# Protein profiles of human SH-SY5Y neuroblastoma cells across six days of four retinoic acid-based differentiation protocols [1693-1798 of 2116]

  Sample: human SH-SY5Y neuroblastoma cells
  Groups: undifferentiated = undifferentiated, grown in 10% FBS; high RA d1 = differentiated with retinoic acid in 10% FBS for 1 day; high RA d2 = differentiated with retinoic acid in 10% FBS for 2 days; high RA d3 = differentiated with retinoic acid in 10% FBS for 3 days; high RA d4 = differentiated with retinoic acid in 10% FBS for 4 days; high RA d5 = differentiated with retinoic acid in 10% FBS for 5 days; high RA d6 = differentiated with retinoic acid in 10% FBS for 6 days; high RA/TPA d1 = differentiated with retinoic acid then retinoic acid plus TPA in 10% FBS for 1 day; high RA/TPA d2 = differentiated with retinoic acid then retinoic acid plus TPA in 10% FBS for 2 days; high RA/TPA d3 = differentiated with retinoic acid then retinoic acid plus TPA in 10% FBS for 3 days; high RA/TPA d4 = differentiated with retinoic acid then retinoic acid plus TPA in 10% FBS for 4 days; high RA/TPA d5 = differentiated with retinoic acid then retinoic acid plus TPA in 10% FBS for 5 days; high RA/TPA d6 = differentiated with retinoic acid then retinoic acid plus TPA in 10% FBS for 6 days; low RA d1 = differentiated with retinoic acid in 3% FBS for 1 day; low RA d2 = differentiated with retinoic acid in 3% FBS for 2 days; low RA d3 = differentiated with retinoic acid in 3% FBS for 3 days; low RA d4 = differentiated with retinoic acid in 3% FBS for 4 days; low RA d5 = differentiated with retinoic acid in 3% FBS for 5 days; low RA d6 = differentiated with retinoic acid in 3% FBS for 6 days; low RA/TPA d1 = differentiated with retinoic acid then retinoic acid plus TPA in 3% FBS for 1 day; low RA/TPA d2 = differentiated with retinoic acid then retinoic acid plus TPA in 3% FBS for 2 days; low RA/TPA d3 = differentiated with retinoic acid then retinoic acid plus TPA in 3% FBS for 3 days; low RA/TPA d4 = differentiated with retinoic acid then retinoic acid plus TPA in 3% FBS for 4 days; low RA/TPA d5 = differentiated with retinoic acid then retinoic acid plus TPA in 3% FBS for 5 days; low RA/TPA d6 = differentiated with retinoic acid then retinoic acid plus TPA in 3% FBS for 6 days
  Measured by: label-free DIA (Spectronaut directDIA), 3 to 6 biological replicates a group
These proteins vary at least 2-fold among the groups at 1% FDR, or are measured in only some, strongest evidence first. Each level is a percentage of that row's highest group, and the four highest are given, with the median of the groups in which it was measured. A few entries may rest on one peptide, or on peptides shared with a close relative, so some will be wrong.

symbol	accession	protein_name	levels
ELOA	Q14241	Elongin-A	undifferentiated (100), low RA/TPA d2 (78), low RA d2 (76), high RA/TPA d6 (76), median of 25 (64)
NEU1	Q99519	Sialidase-1	high RA d6 (100), high RA d4 (80), low RA d6 (78), high RA/TPA d5 (76), median of 25 (64)
TMT1A	Q9H8H3	Thiol S-methyltransferase TMT1A	high RA d3 (100), high RA d6 (80), low RA d6 (58), low RA d5 (52), median of 25 (39)
RTCA	O00442	RNA 3'-terminal phosphate cyclase	high RA/TPA d4 (100), low RA/TPA d2 (94), high RA/TPA d3 (93), low RA d5 (90), median of 25 (73)
UQCRC2	P22695	Cytochrome b-c1 complex subunit 2, mitochondrial	high RA d4 (100), low RA/TPA d6 (88), low RA d6 (87), high RA d6 (86), median of 25 (72)
PEX16	Q9Y5Y5	Peroxisomal membrane protein PEX16	high RA d3 (100), high RA d6 (83), low RA d2 (83), low RA d3 (81), median of 25 (65)
KIDINS220	Q9ULH0	Kinase D-interacting substrate of 220 kDa	high RA d4 (100), high RA d6 (75), high RA/TPA d4 (72), low RA d6 (72), median of 25 (61)
PYCR1	P32322	Pyrroline-5-carboxylate reductase 1, mitochondrial	low RA/TPA d1 (100), high RA d6 (97), high RA/TPA d6 (91), high RA d4 (86), median of 25 (76)
MRPL9	Q9BYD2	Large ribosomal subunit protein bL9m	high RA d6 (100), low RA/TPA d1 (98), high RA d4 (92), low RA d2 (89), median of 25 (69)
CRIPT	Q9P021	Cysteine-rich PDZ-binding protein	high RA d1 (100), low RA/TPA d2 (96), low RA d5 (80), high RA d5 (78), median of 25 (59)
KIAA0319L	Q8IZA0	Dyslexia-associated protein KIAA0319-like protein	low RA d2 (100), low RA d6 (97), high RA d5 (88), high RA d6 (88), median of 25 (60)
TCEAL5	Q5H9L2	Transcription elongation factor A protein-like 5	low RA d5 (100), low RA d4 (92), low RA/TPA d3 (87), high RA/TPA d4 (87), median of 25 (71)
RBM34	P42696	RNA-binding protein 34	undifferentiated (100), low RA/TPA d1 (92), high RA d4 (86), high RA d1 (77), median of 25 (52)
TBC1D4	O60343	TBC1 domain family member 4	undifferentiated (100), high RA d1 (85), low RA d1 (83), low RA/TPA d1 (80), median of 25 (59)
LRCH1	Q9Y2L9	Leucine-rich repeat and calponin homology domain-containing protein 1	high RA/TPA d4 (100), undifferentiated (97), low RA/TPA d1 (83), low RA d1 (83), median of 25 (64)
RALY	Q9UKM9	RNA-binding protein Raly	high RA/TPA d6 (100), high RA/TPA d5 (84), low RA d6 (74), high RA d5 (71), median of 25 (54)
MYO19	Q96H55	Unconventional myosin-XIX	high RA d6 (100), high RA d2 (81), high RA/TPA d5 (77), low RA d2 (73), median of 25 (51)
WIPI2	Q9Y4P8	WD repeat domain phosphoinositide-interacting protein 2	low RA/TPA d2 (100), high RA/TPA d3 (99), low RA d5 (94), low RA d3 (94), median of 25 (54)
FOXK1	P85037	Forkhead box protein K1	undifferentiated (100), high RA d1 (92), high RA/TPA d1 (84), high RA d3 (77), median of 25 (67)
PTGR1	Q14914	Prostaglandin reductase 1	high RA/TPA d6 (100), low RA/TPA d3 (96), high RA d4 (94), low RA/TPA d6 (90), median of 25 (65)
FAM234B	A2RU67	Protein FAM234B	low RA d6 (100), high RA d2 (90), low RA/TPA d5 (89), high RA/TPA d5 (85), median of 25 (71)
DUS3L	Q96G46	tRNA-dihydrouridine(47) synthase [NAD(P)(+)]-like	high RA d1 (100), low RA d1 (93), undifferentiated (92), high RA/TPA d5 (76), median of 25 (60)
ATP2C1	P98194	Calcium-transporting ATPase type 2C member 1	high RA d6 (100), high RA d5 (90), low RA d6 (77), low RA d5 (73), median of 25 (50)
SUMO2	P61956	Small ubiquitin-related modifier 2	undifferentiated (100), high RA/TPA d1 (98), low RA d1 (83), low RA/TPA d1 (83), median of 25 (69)
RBM26	Q5T8P6	RNA-binding protein 26	high RA/TPA d6 (100), high RA d2 (95), high RA d3 (93), high RA/TPA d5 (84), median of 25 (62)
FSTL1	Q12841	Follistatin-related protein 1	high RA/TPA d3 (100), high RA d6 (89), high RA/TPA d2 (84), high RA/TPA d1 (84), median of 25 (66)
SPAG7	O75391	Sperm-associated antigen 7	undifferentiated (100), high RA d1 (95), low RA d1 (87), high RA/TPA d1 (83), median of 25 (77)
ZFR	Q96KR1	Zinc finger RNA-binding protein	high RA/TPA d6 (100), high RA d5 (88), high RA d6 (87), low RA d6 (84), median of 25 (57)
ABHD16A	O95870	Phosphatidylserine lipase ABHD16A	high RA/TPA d6 (100), high RA d1 (100), high RA/TPA d5 (99), high RA d6 (97), median of 25 (66)
MTARC1	Q5VT66	Mitochondrial amidoxime-reducing component 1	high RA d3 (100), high RA d6 (88), low RA d1 (71), high RA/TPA d6 (65), median of 25 (49)
ELP3	Q9H9T3	Elongator complex protein 3	low RA d6 (100), high RA/TPA d5 (91), low RA d2 (78), low RA/TPA d4 (78), median of 25 (59)
KIF2A	A0A6Q8PFA6	Kinesin-like protein	low RA d6 (100), high RA/TPA d6 (82), high RA d5 (82), high RA d3 (79), median of 25 (61)
WASF3	Q9UPY6	Actin-binding protein WASF3	low RA/TPA d1 (100), low RA d1 (93), low RA/TPA d3 (92), low RA d4 (92), median of 25 (71)
RBPJ	Q06330	Recombining binding protein suppressor of hairless	high RA d5 (100), high RA d3 (98), high RA d1 (92), high RA d2 (83), median of 25 (54)
RHOBTB3	O94955	Rho-related BTB domain-containing protein 3	high RA d1 (100), low RA d2 (96), high RA d6 (92), high RA d5 (84), median of 25 (66)
INTS1	Q8N201	Integrator complex subunit 1	high RA/TPA d5 (100), high RA d1 (97), high RA d5 (96), high RA/TPA d6 (94), median of 25 (76)
EEFSEC	P57772	Selenocysteine-specific elongation factor	low RA d6 (100), high RA/TPA d4 (84), high RA/TPA d6 (76), high RA d6 (74), median of 25 (60)
DNAJC11	Q9NVH1	DnaJ homolog subfamily C member 11	high RA d3 (100), high RA/TPA d2 (74), low RA d1 (70), high RA/TPA d1 (64), median of 25 (52)
TARS2	Q9BW92	Threonine--tRNA ligase, mitochondrial	high RA d6 (100), high RA/TPA d6 (89), low RA d6 (88), low RA/TPA d6 (85), median of 25 (73)
MGMT	P16455	Methylated-DNA--protein-cysteine methyltransferase	high RA/TPA d3 (100), low RA/TPA d6 (86), low RA d5 (82), low RA/TPA d3 (76), median of 25 (56)
PPP1R10	Q96QC0	Serine/threonine-protein phosphatase 1 regulatory subunit 10	high RA d5 (100), high RA/TPA d5 (97), high RA/TPA d4 (85), low RA d6 (84), median of 25 (63)
GTF3C1	Q12789	General transcription factor 3C polypeptide 1	high RA d5 (100), high RA/TPA d6 (97), high RA d6 (97), high RA/TPA d5 (82), median of 25 (69)
WARS2	Q9UGM6	Tryptophan--tRNA ligase, mitochondrial	high RA d6 (100), low RA d6 (98), low RA/TPA d6 (96), high RA/TPA d5 (93), median of 25 (82)
NUFIP2	Q7Z417	FMR1-interacting protein NUFIP2	high RA/TPA d4 (100), high RA d1 (78), low RA/TPA d4 (71), undifferentiated (71), median of 25 (59)
MELTF	P08582	Melanotransferrin	high RA/TPA d6 (100), high RA d3 (94), high RA d6 (86), high RA d5 (74), median of 25 (58)
PHACTR4	Q8IZ21	Phosphatase and actin regulator 4	low RA/TPA d1 (100), low RA/TPA d2 (83), high RA/TPA d1 (81), high RA d4 (79), median of 25 (62)
HSDL2	Q6YN16	Hydroxysteroid dehydrogenase-like protein 2	high RA d6 (100), high RA d4 (86), high RA/TPA d2 (85), high RA/TPA d3 (80), median of 25 (68)
ATP5F1B	P06576	ATP synthase F(1) complex subunit beta, mitochondrial	high RA d4 (100), low RA/TPA d1 (99), high RA d6 (95), low RA/TPA d6 (91), median of 25 (74)
RHOT2	Q8IXI1	Mitochondrial Rho GTPase 2	high RA d3 (100), high RA/TPA d2 (92), low RA/TPA d1 (84), high RA/TPA d1 (83), median of 25 (60)
SIRT3	Q9NTG7	NAD-dependent protein deacetylase sirtuin-3, mitochondrial	high RA d4 (100), high RA d6 (99), low RA d6 (93), low RA/TPA d3 (86), median of 25 (77)
KLHL7	Q8IXQ5	Kelch-like protein 7	high RA d4 (100), high RA/TPA d5 (91), undifferentiated (89), high RA d5 (84), median of 25 (75)
ALDH6A1	Q02252	Methylmalonate-semialdehyde/malonate-semialdehyde dehydrogenase [acylating], mitochondrial	high RA d6 (100), high RA d4 (94), low RA d6 (88), high RA d3 (87), median of 25 (73)
PDIA6	Q15084	Protein disulfide-isomerase A6	low RA/TPA d1 (100), low RA/TPA d6 (93), high RA d6 (85), low RA/TPA d5 (84), median of 25 (65)
EFS	O43281	Embryonal Fyn-associated substrate	low RA d4 (100), low RA d5 (100), low RA/TPA d6 (97), low RA/TPA d4 (89), median of 25 (71)
KATNB1	Q9BVA0	Katanin p80 WD40 repeat-containing subunit B1	low RA/TPA d5 (100), low RA/TPA d6 (99), low RA d6 (92), high RA/TPA d4 (91), median of 25 (74)
METTL14	Q9HCE5	N(6)-adenosine-methyltransferase non-catalytic subunit METTL14	low RA d6 (100), high RA d3 (85), high RA d5 (84), high RA d1 (83), median of 25 (64)
EMC1	H7C5A2	ER membrane protein complex subunit 1	high RA/TPA d6 (100), low RA d1 (92), high RA d3 (91), high RA d6 (89), median of 25 (76)
PCBP1	Q15365	Poly(rC)-binding protein 1	low RA/TPA d1 (100), high RA/TPA d1 (97), undifferentiated (93), low RA d4 (87), median of 25 (78)
COLEC11	Q9BWP8	Collectin-11	high RA/TPA d1 (100), low RA d5 (99), high RA d5 (97), high RA/TPA d6 (95), median of 25 (71)
TMEM179B	Q7Z7N9	Transmembrane protein 179B	high RA/TPA d5 (100), high RA/TPA d4 (91), high RA d5 (89), high RA d6 (89), median of 25 (65)
SEC61B	P60468	Protein transport protein Sec61 subunit beta	high RA d3 (100), high RA/TPA d6 (73), high RA d6 (69), low RA d1 (66), median of 25 (44)
SLC2A13	Q96QE2	Proton myo-inositol cotransporter	high RA/TPA d5 (100), low RA d6 (100), high RA d4 (95), high RA d5 (85), median of 24 (68)
HDGFL2	Q7Z4V5	Hepatoma-derived growth factor-related protein 2	high RA d3 (100), undifferentiated (96), high RA/TPA d4 (95), low RA/TPA d3 (93), median of 25 (81)
CMSS1	Q9BQ75	Protein CMSS1	high RA d1 (100), low RA d1 (88), high RA d5 (77), high RA/TPA d4 (75), median of 25 (61)
CLCC1	Q96S66	Chloride channel CLIC-like protein 1	high RA d3 (100), high RA d6 (100), high RA/TPA d6 (90), high RA d5 (80), median of 25 (61)
DLD	P09622	Dihydrolipoyl dehydrogenase, mitochondrial	high RA d6 (100), high RA d4 (95), high RA d3 (88), low RA d3 (88), median of 25 (74)
RIMBP2	O15034	RIMS-binding protein 2	low RA d3 (100), high RA/TPA d3 (97), low RA/TPA d6 (93), high RA/TPA d6 (93), median of 25 (61)
OCIAD2	Q56VL3	OCIA domain-containing protein 2	low RA/TPA d5 (100), high RA/TPA d5 (88), low RA/TPA d6 (84), low RA/TPA d4 (79), median of 25 (70)
DHX38	Q92620	Pre-mRNA-splicing factor ATP-dependent RNA helicase PRP16	high RA d5 (100), high RA/TPA d6 (99), high RA d1 (93), high RA/TPA d5 (92), median of 25 (70)
TCEAL3	Q969E4	Transcription elongation factor A protein-like 3	low RA d5 (100), low RA d4 (33), high RA/TPA d3 (32), low RA/TPA d3 (26)
NSDHL	Q15738	Sterol-4-alpha-carboxylate 3-dehydrogenase, decarboxylating	high RA d3 (100), low RA d2 (94), low RA d6 (89), low RA/TPA d6 (85), median of 25 (72)
FKBP5	Q13451	Peptidyl-prolyl cis-trans isomerase FKBP5	high RA d3 (100), high RA d2 (96), high RA/TPA d4 (90), high RA d1 (89), median of 25 (77)
ACBD7	Q8N6N7	Acyl-CoA-binding domain-containing protein 7	low RA d5 (100), low RA d4 (93), low RA d6 (85), low RA d3 (82), median of 25 (60)
AMDHD2	Q9Y303	N-acetylglucosamine-6-phosphate deacetylase	high RA/TPA d5 (100), low RA/TPA d6 (95), high RA/TPA d6 (92), low RA d6 (79), median of 25 (55)
RPS28	P62857	Small ribosomal subunit protein eS28	undifferentiated (100), high RA d1 (76), low RA d1 (74), low RA/TPA d4 (68), median of 25 (58)
LAMB1	P07942	Laminin subunit beta-1	high RA d6 (100), high RA/TPA d6 (88), high RA/TPA d5 (83), low RA/TPA d1 (75), median of 25 (60)
GLUD1	P00367	Glutamate dehydrogenase 1, mitochondrial	high RA d4 (100), high RA d6 (100), high RA d3 (92), low RA/TPA d6 (91), median of 25 (75)
NDUFV1	P49821	NADH dehydrogenase [ubiquinone] flavoprotein 1, mitochondrial	high RA d6 (100), high RA d4 (99), low RA d6 (94), low RA/TPA d5 (91), median of 25 (73)
SLC30A1	Q9Y6M5	Proton-coupled zinc antiporter SLC30A1	high RA d4 (100), low RA d1 (97), high RA d1 (95), high RA d5 (89), median of 25 (63)
MSH3	P20585	DNA mismatch repair protein Msh3	low RA d6 (100), high RA d5 (90), high RA d3 (88), high RA/TPA d5 (76), median of 25 (60)
RPS15	P62841	Small ribosomal subunit protein uS19	low RA/TPA d2 (100), high RA d4 (97), high RA d1 (95), low RA/TPA d4 (94), median of 25 (87)
ALDH2	P05091	Aldehyde dehydrogenase, mitochondrial	high RA d6 (100), high RA d4 (100), high RA d3 (95), high RA/TPA d6 (93), median of 25 (82)
CYRIB	Q9NUQ9	CYFIP-related Rac1 interactor B	high RA d3 (100), low RA d1 (92), low RA d2 (92), low RA d3 (91), median of 25 (74)
NIPSNAP1	Q9BPW8	Protein NipSnap homolog 1	low RA/TPA d6 (100), high RA d4 (96), high RA d6 (94), low RA/TPA d3 (89), median of 25 (81)
CFAP20	Q9Y6A4	Cilia- and flagella-associated protein 20	high RA/TPA d5 (100), low RA d6 (95), high RA/TPA d6 (94), high RA d3 (85), median of 25 (66)
YRDC	Q86U90	Threonylcarbamoyl-AMP synthase	high RA/TPA d4 (100), low RA/TPA d4 (98), high RA d4 (89), high RA/TPA d1 (82), median of 25 (69)
ATP1A1	P05023	Sodium/potassium-transporting ATPase subunit alpha-1	high RA d6 (100), high RA d3 (85), high RA/TPA d2 (81), high RA d5 (78), median of 25 (66)
NOP14	P78316	Nucleolar protein 14	high RA d3 (100), high RA d1 (83), low RA d1 (83), undifferentiated (81), median of 25 (58)
CAST	A0A0C4DGB5	Calpastatin	high RA/TPA d4 (100), high RA/TPA d3 (87), low RA/TPA d2 (79), low RA d3 (76), median of 25 (64)
POLR1D	P0DPB6	DNA-directed RNA polymerases I and III subunit RPAC2	undifferentiated (100), low RA d1 (98), low RA/TPA d1 (94), high RA d1 (91), median of 25 (72)
MRPL4	Q9BYD3	Large ribosomal subunit protein uL4m	high RA d3 (100), low RA d1 (94), high RA d6 (91), high RA/TPA d2 (90), median of 25 (70)
ARG2	P78540	Arginase-2, mitochondrial	high RA/TPA d6 (100), high RA/TPA d5 (95), high RA d6 (92), high RA/TPA d4 (84), median of 25 (62)
ERGIC1	Q969X5	Endoplasmic reticulum-Golgi intermediate compartment protein 1	high RA d3 (100), high RA d6 (96), low RA d6 (69), low RA d5 (63), median of 25 (52)
MAIP1	Q8WWC4	m-AAA protease-interacting protein 1, mitochondrial	high RA d4 (100), high RA d3 (94), low RA/TPA d1 (88), low RA d4 (86), median of 25 (74)
CD59	P13987	CD59 glycoprotein	high RA/TPA d6 (100), high RA d6 (84), low RA/TPA d6 (83), high RA/TPA d5 (76), median of 25 (59)
HINT3	Q9NQE9	Adenosine 5'-monophosphoramidase HINT3	low RA/TPA d3 (100), low RA d6 (98), high RA/TPA d3 (89), low RA d5 (88), median of 25 (73)
PRKACB	P22694	cAMP-dependent protein kinase catalytic subunit beta	low RA d6 (100), high RA d6 (91), low RA/TPA d6 (78), high RA/TPA d6 (74), median of 25 (57)
BPTF	Q12830	Nucleosome-remodeling factor subunit BPTF	high RA/TPA d6 (100), high RA d6 (96), high RA d5 (93), high RA/TPA d5 (82), median of 25 (57)
CLCN7	P51798	H(+)/Cl(-) exchange transporter 7	high RA d6 (100), low RA d5 (87), high RA d5 (84), low RA d6 (81), median of 25 (58)
GORASP1	Q9BQQ3	Golgi reassembly-stacking protein 1	high RA d6 (100), low RA/TPA d5 (92), low RA d4 (91), low RA/TPA d4 (90), median of 25 (77)
NCAPH2	Q6IBW4	Condensin-2 complex subunit H2	low RA d5 (100), high RA/TPA d1 (96), low RA/TPA d1 (90), undifferentiated (76), median of 25 (64)
KIAA1191	Q96A73	Putative monooxygenase p33MONOX	high RA d6 (100), high RA/TPA d6 (93), high RA/TPA d3 (89), low RA d2 (86), median of 25 (67)
TUBB	P07437	Tubulin beta chain	low RA d5 (100), low RA/TPA d2 (96), high RA/TPA d3 (84), low RA d3 (83), median of 25 (58)
GNG12	Q9UBI6	Guanine nucleotide-binding protein G(I)/G(S)/G(O) subunit gamma-12	high RA/TPA d6 (100), high RA d6 (99), high RA d3 (92), high RA d5 (78), median of 25 (59)
CLPX	O76031	ATP-dependent clpX-like chaperone, mitochondrial	low RA d1 (100), low RA/TPA d1 (97), low RA d2 (93), high RA d6 (91), median of 25 (72)
URB1	O60287	Nucleolar pre-ribosomal-associated protein 1	low RA d6 (100), high RA d5 (98), low RA/TPA d2 (88), high RA/TPA d6 (83), median of 25 (59)